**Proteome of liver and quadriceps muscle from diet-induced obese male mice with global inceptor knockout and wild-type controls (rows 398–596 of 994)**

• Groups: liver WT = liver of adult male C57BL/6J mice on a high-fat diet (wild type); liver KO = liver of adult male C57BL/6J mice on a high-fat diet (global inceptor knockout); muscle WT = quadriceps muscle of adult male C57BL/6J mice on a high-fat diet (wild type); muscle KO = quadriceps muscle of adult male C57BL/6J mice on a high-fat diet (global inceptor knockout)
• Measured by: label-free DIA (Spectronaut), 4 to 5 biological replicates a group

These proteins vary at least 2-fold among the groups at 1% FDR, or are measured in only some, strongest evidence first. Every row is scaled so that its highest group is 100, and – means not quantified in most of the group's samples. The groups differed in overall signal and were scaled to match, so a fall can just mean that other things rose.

Aldh5a1 (Succinate-semialdehyde dehydrogenase, mitochondrial): liver WT = 65, liver KO = 100, muscle WT = 15, muscle KO = 16; Rab6a (Ras-related protein Rab-6A): liver WT = 8, liver KO = 13, muscle WT = 100, muscle KO = 93; Ldhd (Probable D-lactate dehydrogenase, mitochondrial): liver WT = 100, liver KO = 89, muscle WT = 9, muscle KO = 18; Prdx6 (Isoform of O08709, Peroxiredoxin-6): liver WT = 100, liver KO = 89, muscle WT = 19, muscle KO = 29; Ggact (Gamma-glutamylaminecyclotransferase): liver WT = 100, liver KO = 83, muscle WT = 16, muscle KO = 16; Rpl7a (Large ribosomal subunit protein eL8): liver WT = 100, liver KO = 100, muscle WT = 23, muscle KO = 23; Sec61b (Protein transport protein Sec61 subunit beta): liver WT = 100, liver KO = 84, muscle WT = 7, muscle KO = 24; Thrap3 (Thyroid hormone receptor-associated protein 3): liver WT = 100, liver KO = 63, muscle WT = 30, muscle KO = 15; Dcaf6 (DDB1- and CUL4-associated factor 6): liver WT = 10, liver KO = 7, muscle WT = 10, muscle KO = 100; Ppa1 (Inorganic pyrophosphatase): liver WT = 100, liver KO = 69, muscle WT = 14, muscle KO = 28; Gstk1 (Glutathione S-transferase kappa 1): liver WT = 100, liver KO = 75, muscle WT = 24, muscle KO = 15; Gm11214 (Gp_dh_C domain-containing protein): liver WT = 13, liver KO = 20, muscle WT = 64, muscle KO = 100.
Col6a3 (Collagen, type VI, alpha 3): liver WT = 15, liver KO = 18, muscle WT = 62, muscle KO = 100; Ak3 (GTP:AMP phosphotransferase AK3, mitochondrial): liver WT = 82, liver KO = 100, muscle WT = 21, muscle KO = 30; Isoc2a (Isochorismatase domain-containing protein 2A): liver WT = 99, liver KO = 100, muscle WT = 26, muscle KO = 9; Mgmt (Methylated-DNA--protein-cysteine methyltransferase): liver WT = 28, liver KO = 7, muscle WT = 100, muscle KO = –; Ptma (Prothymosin alpha): liver WT = 66, liver KO = 100, muscle WT = 21, muscle KO = 9; 2310061I04Rik (Isoform of B8JJ69, RIKEN cDNA 2310061I04 gene): liver WT = 12, liver KO = 43, muscle WT = 58, muscle KO = 100; Pgrmc1 (Membrane-associated progesterone receptor component 1): liver WT = 100, liver KO = 92, muscle WT = –, muscle KO = 7; Abcg2 (Broad substrate specificity ATP-binding cassette transporter ABCG2): liver WT = 40, liver KO = 100, muscle WT = 11, muscle KO = 18; Tgfbi (Transforming growth factor-beta-induced protein ig-h3): liver WT = 21, liver KO = 22, muscle WT = 83, muscle KO = 100; Rps25 (Small ribosomal subunit protein eS25): liver WT = 63, liver KO = 100, muscle WT = 8, muscle KO = 22; Got1 (Aspartate aminotransferase, cytoplasmic): liver WT = 12, liver KO = 17, muscle WT = 55, muscle KO = 100; Gcdh (Glutaryl-CoA dehydrogenase, mitochondrial): liver WT = 92, liver KO = 100, muscle WT = 15, muscle KO = 13.
Rnf123 (E3 ubiquitin-protein ligase RNF123): liver WT = 16, liver KO = 16, muscle WT = 82, muscle KO = 100; Nutf2 (Nuclear transport factor 2): liver WT = 21, liver KO = 20, muscle WT = 86, muscle KO = 100; Arih1 (E3 ubiquitin-protein ligase ARIH1): liver WT = 24, liver KO = 27, muscle WT = 100, muscle KO = 94; Rps15 (Small ribosomal subunit protein uS19): liver WT = 100, liver KO = 85, muscle WT = 20, muscle KO = 19; Aldh4a1 (Delta-1-pyrroline-5-carboxylate dehydrogenase, mitochondrial): liver WT = 100, liver KO = 80, muscle WT = 17, muscle KO = 19; Ppp1r2 (Protein phosphatase inhibitor 2): liver WT = 26, liver KO = 20, muscle WT = 100, muscle KO = 88; Dhcr7 (7-dehydrocholesterol reductase): liver WT = 44, liver KO = 100, muscle WT = –, muscle KO = 9; Timm8a1 (Mitochondrial import inner membrane translocase subunit Tim8 A): liver WT = 100, liver KO = 33, muscle WT = 15, muscle KO = 10; Vdac2 (Non-selective voltage-gated ion channel VDAC2): liver WT = 18, liver KO = 25, muscle WT = 77, muscle KO = 100; Shmt2 (Serine hydroxymethyltransferase, mitochondrial): liver WT = 100, liver KO = 80, muscle WT = –, muscle KO = 11; Sirt2 (NAD-dependent protein deacetylase sirtuin-2): liver WT = 20, liver KO = 29, muscle WT = 100, muscle KO = 59; Hnrnpab (Heterogeneous nuclear ribonucleoprotein A/B): liver WT = 100, liver KO = 87, muscle WT = 7, muscle KO = 45.
Enpep (Glutamyl aminopeptidase): liver WT = 100, liver KO = 84, muscle WT = 21, muscle KO = 24; Khk (Isoform of P97328, Ketohexokinase): liver WT = 97, liver KO = 100, muscle WT = 17, muscle KO = 11; Hspe1 (10 kDa heat shock protein, mitochondrial): liver WT = 100, liver KO = 61, muscle WT = 14, muscle KO = 18; Tbc1d1 (TBC1 domain family member 1): liver WT = –, liver KO = 9, muscle WT = 98, muscle KO = 100; Ergic3 (Endoplasmic reticulum-Golgi intermediate compartment protein 3): liver WT = 100, liver KO = 96, muscle WT = 30, muscle KO = 24; Capn2 (Calpain-2 catalytic subunit): liver WT = 24, liver KO = 26, muscle WT = 74, muscle KO = 100; Rab33b (Ras-related protein Rab-33B): liver WT = 8, liver KO = –, muscle WT = –, muscle KO = 100; Nudt12 (NAD-capped RNA hydrolase NUDT12): liver WT = 100, liver KO = 75, muscle WT = 50, muscle KO = 10; Msrb3 (Methionine-R-sulfoxide reductase B3, mitochondrial): liver WT = 17, liver KO = 13, muscle WT = 74, muscle KO = 100; Tagln (Transgelin): liver WT = 24, liver KO = 20, muscle WT = 73, muscle KO = 100; Acss3 (Acyl-CoA synthetase short-chain family member 3, mitochondrial): liver WT = 100, liver KO = 82, muscle WT = 33, muscle KO = 22; Atl3 (Atlastin-3): liver WT = 71, liver KO = 100, muscle WT = 12, muscle KO = 12.
Aco2 (Aconitate hydratase, mitochondrial): liver WT = 30, liver KO = 18, muscle WT = 90, muscle KO = 100; Otc (Ornithine transcarbamylase, mitochondrial): liver WT = 100, liver KO = 42, muscle WT = 11, muscle KO = –; Pcnp (PEST proteolytic signal-containing nuclear protein): liver WT = 100, liver KO = 53, muscle WT = 21, muscle KO = 19; Arcn1 (Coatomer subunit delta): liver WT = 100, liver KO = 98, muscle WT = 25, muscle KO = 25; Sec31a (Protein transport protein Sec31A): liver WT = 60, liver KO = 100, muscle WT = 19, muscle KO = 19; Ppp3cb (Serine/threonine-protein phosphatase 2B catalytic subunit beta isoform): liver WT = 20, liver KO = 16, muscle WT = 100, muscle KO = 91; Casp7 (Caspase-7): liver WT = 100, liver KO = 86, muscle WT = 16, muscle KO = 9; Cyp27a1 (Sterol 26-hydroxylase, mitochondrial): liver WT = 58, liver KO = 100, muscle WT = 11, muscle KO = 15; Manf (Mesencephalic astrocyte-derived neurotrophic factor): liver WT = 100, liver KO = 79, muscle WT = 20, muscle KO = 19; Sf3b1 (Splicing factor 3B subunit 1): liver WT = 75, liver KO = 100, muscle WT = 21, muscle KO = 23; Ndufa12 (NADH dehydrogenase [ubiquinone] 1 alpha subcomplex subunit 12): liver WT = 24, liver KO = 28, muscle WT = 100, muscle KO = 80; Lsm14a (Protein LSM14 homolog A): liver WT = 15, liver KO = 15, muscle WT = 100, muscle KO = 93.
Lum (Lumican): liver WT = 17, liver KO = 12, muscle WT = 45, muscle KO = 100; Ndufa6 (NADH dehydrogenase [ubiquinone] 1 alpha subcomplex subunit 6): liver WT = 13, liver KO = 10, muscle WT = 100, muscle KO = 62; Ybx3 (Y-box-binding protein 3): liver WT = 13, liver KO = 11, muscle WT = 58, muscle KO = 100; Stau1 (Double-stranded RNA-binding protein Staufen homolog 1): liver WT = 78, liver KO = 100, muscle WT = 45, muscle KO = 14; Ak4 (Adenylate kinase 4, mitochondrial): liver WT = 100, liver KO = 77, muscle WT = 11, muscle KO = 13; Apoo (MICOS complex subunit Mic26): liver WT = 11, liver KO = 15, muscle WT = 34, muscle KO = 100; Mmut (Methylmalonyl-CoA mutase, mitochondrial): liver WT = 100, liver KO = 74, muscle WT = 9, muscle KO = 27; Ndufv2 (NADH dehydrogenase [ubiquinone] flavoprotein 2, mitochondrial): liver WT = 18, liver KO = 23, muscle WT = 100, muscle KO = 100; Etf1 (Eukaryotic peptide chain release factor subunit 1): liver WT = 89, liver KO = 100, muscle WT = 11, muscle KO = 31; 2900026A02Rik (Isoform of Q8BRV5, Tankyrase_bdg_C domain-containing protein): liver WT = 100, liver KO = 78, muscle WT = 12, muscle KO = –; Fus (RNA-binding protein FUS): liver WT = 100, liver KO = 42, muscle WT = 11, muscle KO = 15; Dtna (Dystrobrevin alpha): liver WT = 15, liver KO = –, muscle WT = 35, muscle KO = 100.
Scarb2 (Lysosome membrane protein 2): liver WT = 100, liver KO = 54, muscle WT = 14, muscle KO = 12; Scly (Selenocysteine lyase): liver WT = 100, liver KO = 97, muscle WT = 13, muscle KO = 18; Vim (Vimentin): liver WT = 38, liver KO = 22, muscle WT = 97, muscle KO = 100; Elovl2 (Very long chain fatty acid elongase 2): liver WT = 100, liver KO = 20, muscle WT = –, muscle KO = –; Pdhx (Pyruvate dehydrogenase protein X component, mitochondrial): liver WT = 22, liver KO = 16, muscle WT = 76, muscle KO = 100; Pgk1 (Phosphoglycerate kinase 1): liver WT = 29, liver KO = 24, muscle WT = 96, muscle KO = 100; Rcsd1 (CapZ-interacting protein): liver WT = 12, liver KO = –, muscle WT = 61, muscle KO = 100; Ahnak (PDZ domain-containing protein): liver WT = 33, liver KO = 17, muscle WT = 100, muscle KO = 67; Ambp (Protein AMBP): liver WT = 95, liver KO = 100, muscle WT = 39, muscle KO = 25; Fga (Fibrinogen alpha chain): liver WT = 100, liver KO = 66, muscle WT = 19, muscle KO = 25; Camk2d (Calcium/calmodulin-dependent protein kinase type II subunit delta): liver WT = 14, liver KO = 13, muscle WT = 67, muscle KO = 100; Nid2 (Nidogen-2): liver WT = 18, liver KO = 17, muscle WT = 56, muscle KO = 100.
Gde1 (Glycerophosphodiester phosphodiesterase 1): liver WT = 13, liver KO = 17, muscle WT = 38, muscle KO = 100; Ndufb4 (NADH dehydrogenase [ubiquinone] 1 beta subcomplex subunit 4): liver WT = 14, liver KO = 19, muscle WT = 43, muscle KO = 100; Coq9 (Ubiquinone biosynthesis protein COQ9, mitochondrial): liver WT = 12, liver KO = 14, muscle WT = 25, muscle KO = 100; Gimap4 (GTPase IMAP family member 4): liver WT = 100, liver KO = 62, muscle WT = 37, muscle KO = 16; Fxr1 (RNA-binding protein FXR1): liver WT = 18, liver KO = 16, muscle WT = 100, muscle KO = 69; Ank3 (Isoform of G5E8K5, Ankyrin-3): liver WT = 31, liver KO = 21, muscle WT = 100, muscle KO = 100; Raver1 (Ribonucleoprotein PTB-binding 1): liver WT = 100, liver KO = 60, muscle WT = –, muscle KO = 15; Serpinh1 (Serpin H1): liver WT = 19, liver KO = 15, muscle WT = 68, muscle KO = 100; Slc44a2 (Choline transporter-like protein 2): liver WT = 40, liver KO = 12, muscle WT = 100, muscle KO = 68; Prelp (Prolargin): liver WT = 14, liver KO = 12, muscle WT = 51, muscle KO = 100; Tpt1 (Translationally-controlled tumor protein): liver WT = 16, liver KO = 19, muscle WT = 53, muscle KO = 100; Mapre3 (Microtubule-associated protein RP/EB family member 3): liver WT = 19, liver KO = 30, muscle WT = 50, muscle KO = 100.
Slc30a1 (Proton-coupled zinc antiporter SLC30A1): liver WT = 60, liver KO = 100, muscle WT = 11, muscle KO = –; Pitpnb (Phosphatidylinositol transfer protein beta isoform): liver WT = 71, liver KO = 100, muscle WT = 45, muscle KO = 12; Lrp1 (Prolow-density lipoprotein receptor-related protein 1): liver WT = 97, liver KO = 100, muscle WT = 29, muscle KO = 25; Cd151 (CD151 antigen): liver WT = 13, liver KO = 16, muscle WT = 45, muscle KO = 100; Rcn2 (Reticulocalbin-2): liver WT = 14, liver KO = 12, muscle WT = 100, muscle KO = 54; Amt (Aminomethyltransferase, mitochondrial): liver WT = 11, liver KO = 14, muscle WT = 100, muscle KO = –; Xdh (Xanthine dehydrogenase/oxidase): liver WT = 87, liver KO = 100, muscle WT = 19, muscle KO = 21; Paqr9 (Membrane progesterone receptor epsilon): liver WT = 100, liver KO = 21, muscle WT = –, muscle KO = –; Rad23a (UV excision repair protein RAD23 homolog A): liver WT = 28, liver KO = 15, muscle WT = 100, muscle KO = 71; Rigi (Antiviral innate immune response receptor RIG-I): liver WT = 59, liver KO = 100, muscle WT = 13, muscle KO = 18; Srsf5 (Serine/arginine-rich splicing factor 5): liver WT = 75, liver KO = 100, muscle WT = 16, muscle KO = 24; Creld2 (Protein disulfide isomerase Creld2): liver WT = 55, liver KO = 100, muscle WT = 18, muscle KO = 16.
Hnrnpu (Heterogeneous nuclear ribonucleoprotein U): liver WT = 100, liver KO = 60, muscle WT = 23, muscle KO = 19; Ndufs2 (NADH dehydrogenase [ubiquinone] iron-sulfur protein 2, mitochondrial): liver WT = 27, liver KO = 28, muscle WT = 77, muscle KO = 100; Thop1 (Isoform of Q8C1A5, Thimet oligopeptidase): liver WT = 21, liver KO = 21, muscle WT = 64, muscle KO = 100; Ube2k (Ubiquitin-conjugating enzyme E2 K): liver WT = 12, liver KO = 31, muscle WT = 100, muscle KO = 85; Baz1b (Tyrosine-protein kinase BAZ1B): liver WT = 100, liver KO = 78, muscle WT = 28, muscle KO = 14; Cryz (Quinone oxidoreductase): liver WT = 100, liver KO = 79, muscle WT = 30, muscle KO = 26; Lamp2 (Lysosome-associated membrane glycoprotein 2): liver WT = 64, liver KO = 100, muscle WT = 17, muscle KO = 13; Rraga (Ras-related GTP-binding protein A): liver WT = 14, liver KO = 20, muscle WT = 64, muscle KO = 100; Fkbp2 (Peptidyl-prolyl cis-trans isomerase FKBP2): liver WT = 60, liver KO = 100, muscle WT = 16, muscle KO = 22; Mapkapk2 (MAP kinase-activated protein kinase 2): liver WT = 22, liver KO = 12, muscle WT = 40, muscle KO = 100; Egfr (Epidermal growth factor receptor): liver WT = 55, liver KO = 100, muscle WT = –, muscle KO = 12; Fbp1 (Fructose-1,6-bisphosphatase 1): liver WT = 100, liver KO = 22, muscle WT = –, muscle KO = –.
Lgmn (Legumain): liver WT = 78, liver KO = 100, muscle WT = –, muscle KO = 15; Pdia5 (Protein disulfide-isomerase A5): liver WT = 65, liver KO = 100, muscle WT = –, muscle KO = 14; Copb2 (Coatomer subunit beta'): liver WT = 92, liver KO = 100, muscle WT = 46, muscle KO = 23; Usp14 (Ubiquitin carboxyl-terminal hydrolase 14): liver WT = 25, liver KO = 17, muscle WT = 100, muscle KO = 78; Scrn3 (Secernin-3): liver WT = 34, liver KO = 27, muscle WT = 91, muscle KO = 100; Pa2g4 (Proliferation-associated protein 2G4): liver WT = 87, liver KO = 100, muscle WT = 36, muscle KO = 23; Cmpk1 (UMP-CMP kinase): liver WT = 93, liver KO = 100, muscle WT = 25, muscle KO = 25; Gabarap (Gamma-aminobutyric acid receptor-associated protein): liver WT = 100, liver KO = 12, muscle WT = –, muscle KO = –; Atp1a2 (Sodium/potassium-transporting ATPase subunit alpha-2): liver WT = 21, liver KO = 31, muscle WT = 91, muscle KO = 100; Cap1 (Adenylyl cyclase-associated protein 1): liver WT = 99, liver KO = 100, muscle WT = 35, muscle KO = 22; Crot (Peroxisomal carnitine O-octanoyltransferase): liver WT = 49, liver KO = 100, muscle WT = 22, muscle KO = 20; Myorg (Myogenesis-regulating glycosidase): liver WT = 18, liver KO = 12, muscle WT = 24, muscle KO = 100.
Grpel1 (GrpE protein homolog 1, mitochondrial): liver WT = 100, liver KO = 87, muscle WT = 26, muscle KO = 22; Nudt19 (Acyl-coenzyme A diphosphatase NUDT19): liver WT = 53, liver KO = 100, muscle WT = –, muscle KO = 15; Rpl17 (Large ribosomal subunit protein uL22): liver WT = 100, liver KO = 86, muscle WT = 28, muscle KO = 25; Aadat (Kynurenine/alpha-aminoadipate aminotransferase, mitochondrial): liver WT = 100, liver KO = 27, muscle WT = 14, muscle KO = –; Clpx (ATP-dependent clpX-like chaperone, mitochondrial): liver WT = 75, liver KO = 100, muscle WT = 21, muscle KO = 22; Tmem43 (Transmembrane protein 43): liver WT = 21, liver KO = 19, muscle WT = 58, muscle KO = 100; Rpl24 (Large ribosomal subunit protein eL24): liver WT = 77, liver KO = 100, muscle WT = 17, muscle KO = 22; Cd38 (ADP-ribosyl cyclase/cyclic ADP-ribose hydrolase 1): liver WT = 94, liver KO = 100, muscle WT = 28, muscle KO = 24; mt-Nd2 (NADH-ubiquinone oxidoreductase chain 2): liver WT = –, liver KO = 16, muscle WT = 100, muscle KO = 70; Plin2 (Perilipin-2): liver WT = 100, liver KO = 17, muscle WT = –, muscle KO = –; Chchd3 (MICOS complex subunit Mic19): liver WT = 29, liver KO = 29, muscle WT = 63, muscle KO = 100; H1-4 (Histone H1.4): liver WT = 65, liver KO = 100, muscle WT = 28, muscle KO = 20.
Arhgap10 (Rho GTPase-activating protein 10): liver WT = 16, liver KO = 13, muscle WT = 27, muscle KO = 100; Ugp2 (UTP--glucose-1-phosphate uridylyltransferase): liver WT = 29, liver KO = 28, muscle WT = 100, muscle KO = 99; Fis1 (Mitochondrial fission 1 protein): liver WT = 16, liver KO = 26, muscle WT = 100, muscle KO = 47; Pgam1 (Phosphoglycerate mutase 1): liver WT = 18, liver KO = 13, muscle WT = 100, muscle KO = 67; Prkar2a (Isoform of P12367, Protein kinase, cAMP dependent regulatory, type II alpha): liver WT = 22, liver KO = 19, muscle WT = 49, muscle KO = 100; Eno2 (Gamma-enolase): liver WT = 28, liver KO = 17, muscle WT = 100, muscle KO = 73; Ddx21 (Nucleolar RNA helicase 2): liver WT = 100, liver KO = 85, muscle WT = 29, muscle KO = 20; Park7 (Parkinson disease protein 7 homolog): liver WT = 37, liver KO = 17, muscle WT = 100, muscle KO = 93; Gss (Glutathione synthetase): liver WT = 60, liver KO = 100, muscle WT = –, muscle KO = 18; Txndc5 (Thioredoxin domain-containing protein 5): liver WT = 100, liver KO = 74, muscle WT = 31, muscle KO = 29; Lnpk (Endoplasmic reticulum junction formation protein lunapark): liver WT = 14, liver KO = 15, muscle WT = 100, muscle KO = 49; Mterf2 (Transcription termination factor 2, mitochondrial): liver WT = –, liver KO = 15, muscle WT = –, muscle KO = 100.
Nsun2 (RNA cytosine C(5)-methyltransferase NSUN2): liver WT = 69, liver KO = 64, muscle WT = 100, muscle KO = 15; Ndufs1 (NADH-ubiquinone oxidoreductase 75 kDa subunit, mitochondrial): liver WT = 28, liver KO = 30, muscle WT = 78, muscle KO = 100; Ola1 (Obg-like ATPase 1): liver WT = 32, liver KO = 39, muscle WT = 100, muscle KO = 97; Amacr (Alpha-methylacyl-CoA racemase): liver WT = 100, liver KO = 84, muscle WT = –, muscle KO = 17; Pfn1 (Profilin-1): liver WT = 93, liver KO = 100, muscle WT = 28, muscle KO = 27; Hnrnpc (Heterogeneous nuclear ribonucleoproteins C1/C2): liver WT = 67, liver KO = 100, muscle WT = 15, muscle KO = 41; Fyco1 (FYVE and coiled-coil domain-containing protein 1): liver WT = 21, liver KO = 32, muscle WT = 87, muscle KO = 100; Gps1 (Isoform of Q99LD4, COP9 signalosome complex subunit 1): liver WT = 18, liver KO = 22, muscle WT = 100, muscle KO = 73; Gls (Glutaminase kidney isoform, mitochondrial): liver WT = 17, liver KO = 23, muscle WT = 91, muscle KO = 100; Prkar1a (cAMP-dependent protein kinase type I-alpha regulatory subunit): liver WT = 33, liver KO = 24, muscle WT = 85, muscle KO = 100; Nek9 (Serine/threonine-protein kinase Nek9): liver WT = 24, liver KO = 17, muscle WT = 63, muscle KO = 100; Anxa1 (Annexin A1): liver WT = 26, liver KO = 29, muscle WT = 85, muscle KO = 100.
Rpl23 (Large ribosomal subunit protein uL14): liver WT = 83, liver KO = 100, muscle WT = 35, muscle KO = 30; Ndufs3 (NADH dehydrogenase [ubiquinone] iron-sulfur protein 3, mitochondrial): liver WT = 30, liver KO = 21, muscle WT = 73, muscle KO = 100; Hbb-bs (GLOBIN domain-containing protein): liver WT = 100, liver KO = 64, muscle WT = 37, muscle KO = 19; Gars1 (Glycine--tRNA ligase): liver WT = 25, liver KO = 29, muscle WT = 72, muscle KO = 100; Cs (Citrate synthase, mitochondrial): liver WT = 17, liver KO = 15, muscle WT = 37, muscle KO = 100; Hspa5 (Endoplasmic reticulum chaperone BiP): liver WT = 100, liver KO = 83, muscle WT = 34, muscle KO = 30; Eif4e3 (Eukaryotic translation initiation factor 4E type 3): liver WT = 35, liver KO = 17, muscle WT = 100, muscle KO = 93; Coa3 (Cytochrome c oxidase assembly factor 3 homolog, mitochondrial): liver WT = 23, liver KO = 18, muscle WT = –, muscle KO = 100; Naa25 (N-alpha-acetyltransferase 25, NatB auxiliary subunit): liver WT = 17, liver KO = 21, muscle WT = 100, muscle KO = 61; Flna (Filamin-A): liver WT = 32, liver KO = 37, muscle WT = 82, muscle KO = 100; Ndufa10 (NADH dehydrogenase [ubiquinone] 1 alpha subcomplex subunit 10, mitochondrial): liver WT = 28, liver KO = 29, muscle WT = 83, muscle KO = 100; Ppia (Peptidyl-prolyl cis-trans isomerase A): liver WT = 100, liver KO = 99, muscle WT = 24, muscle KO = 31.
Dync1h1 (Cytoplasmic dynein 1 heavy chain 1): liver WT = 32, liver KO = 36, muscle WT = 94, muscle KO = 100; Tm9sf3 (Transmembrane 9 superfamily member 3): liver WT = 78, liver KO = 100, muscle WT = 29, muscle KO = 31; Srp68 (Signal recognition particle subunit SRP68): liver WT = 97, liver KO = 100, muscle WT = 42, muscle KO = 27; Cops2 (COP9 signalosome complex subunit 2): liver WT = 29, liver KO = 32, muscle WT = 100, muscle KO = 80; Bag3 (BAG family molecular chaperone regulator 3): liver WT = 29, liver KO = 17, muscle WT = 100, muscle KO = 89; Stt3a (Dolichyl-diphosphooligosaccharide--protein glycosyltransferase subunit STT3A): liver WT = 78, liver KO = 100, muscle WT = 16, muscle KO = 34; Gclm (Glutamate--cysteine ligase regulatory subunit): liver WT = 100, liver KO = 97, muscle WT = 26, muscle KO = 20; Gpx4 (Phospholipid hydroperoxide glutathione peroxidase GPX4): liver WT = 23, liver KO = 20, muscle WT = 100, muscle KO = 52; Nipsnap1 (Protein NipSnap homolog 1): liver WT = 98, liver KO = 100, muscle WT = 18, muscle KO = –; Arpc5 (Actin-related protein 2/3 complex subunit 5): liver WT = 87, liver KO = 100, muscle WT = –, muscle KO = 16; Ppp1r12c (Protein phosphatase 1 regulatory subunit 12C): liver WT = 18, liver KO = 16, muscle WT = 100, muscle KO = 51; Rangap1 (Ran GTPase-activating protein 1): liver WT = 100, liver KO = 62, muscle WT = 24, muscle KO = 28.
Tacc2 (Isoform of Q9JJG0, TACC_C domain-containing protein): liver WT = 23, liver KO = 17, muscle WT = 100, muscle KO = 53; Inpp4a (Isoform of Q9EPW0, Phosphatidylinositol-3,4-bisphosphate 4-phosphatase): liver WT = 17, liver KO = –, muscle WT = 100, muscle KO = 80; Tor1aip2 (Torsin-1A-interacting protein 2): liver WT = 89, liver KO = 100, muscle WT = 32, muscle KO = 27; Sparc (SPARC): liver WT = 28, liver KO = 21, muscle WT = 100, muscle KO = 94; Dnajc2 (DnaJ homolog subfamily C member 2): liver WT = 100, liver KO = 61, muscle WT = 23, muscle KO = 30; Msi2 (RNA-binding protein Musashi homolog 2): liver WT = 39, liver KO = 23, muscle WT = 100, muscle KO = 71; C8a (Complement component C8 alpha chain): liver WT = 85, liver KO = 100, muscle WT = –, muscle KO = 21.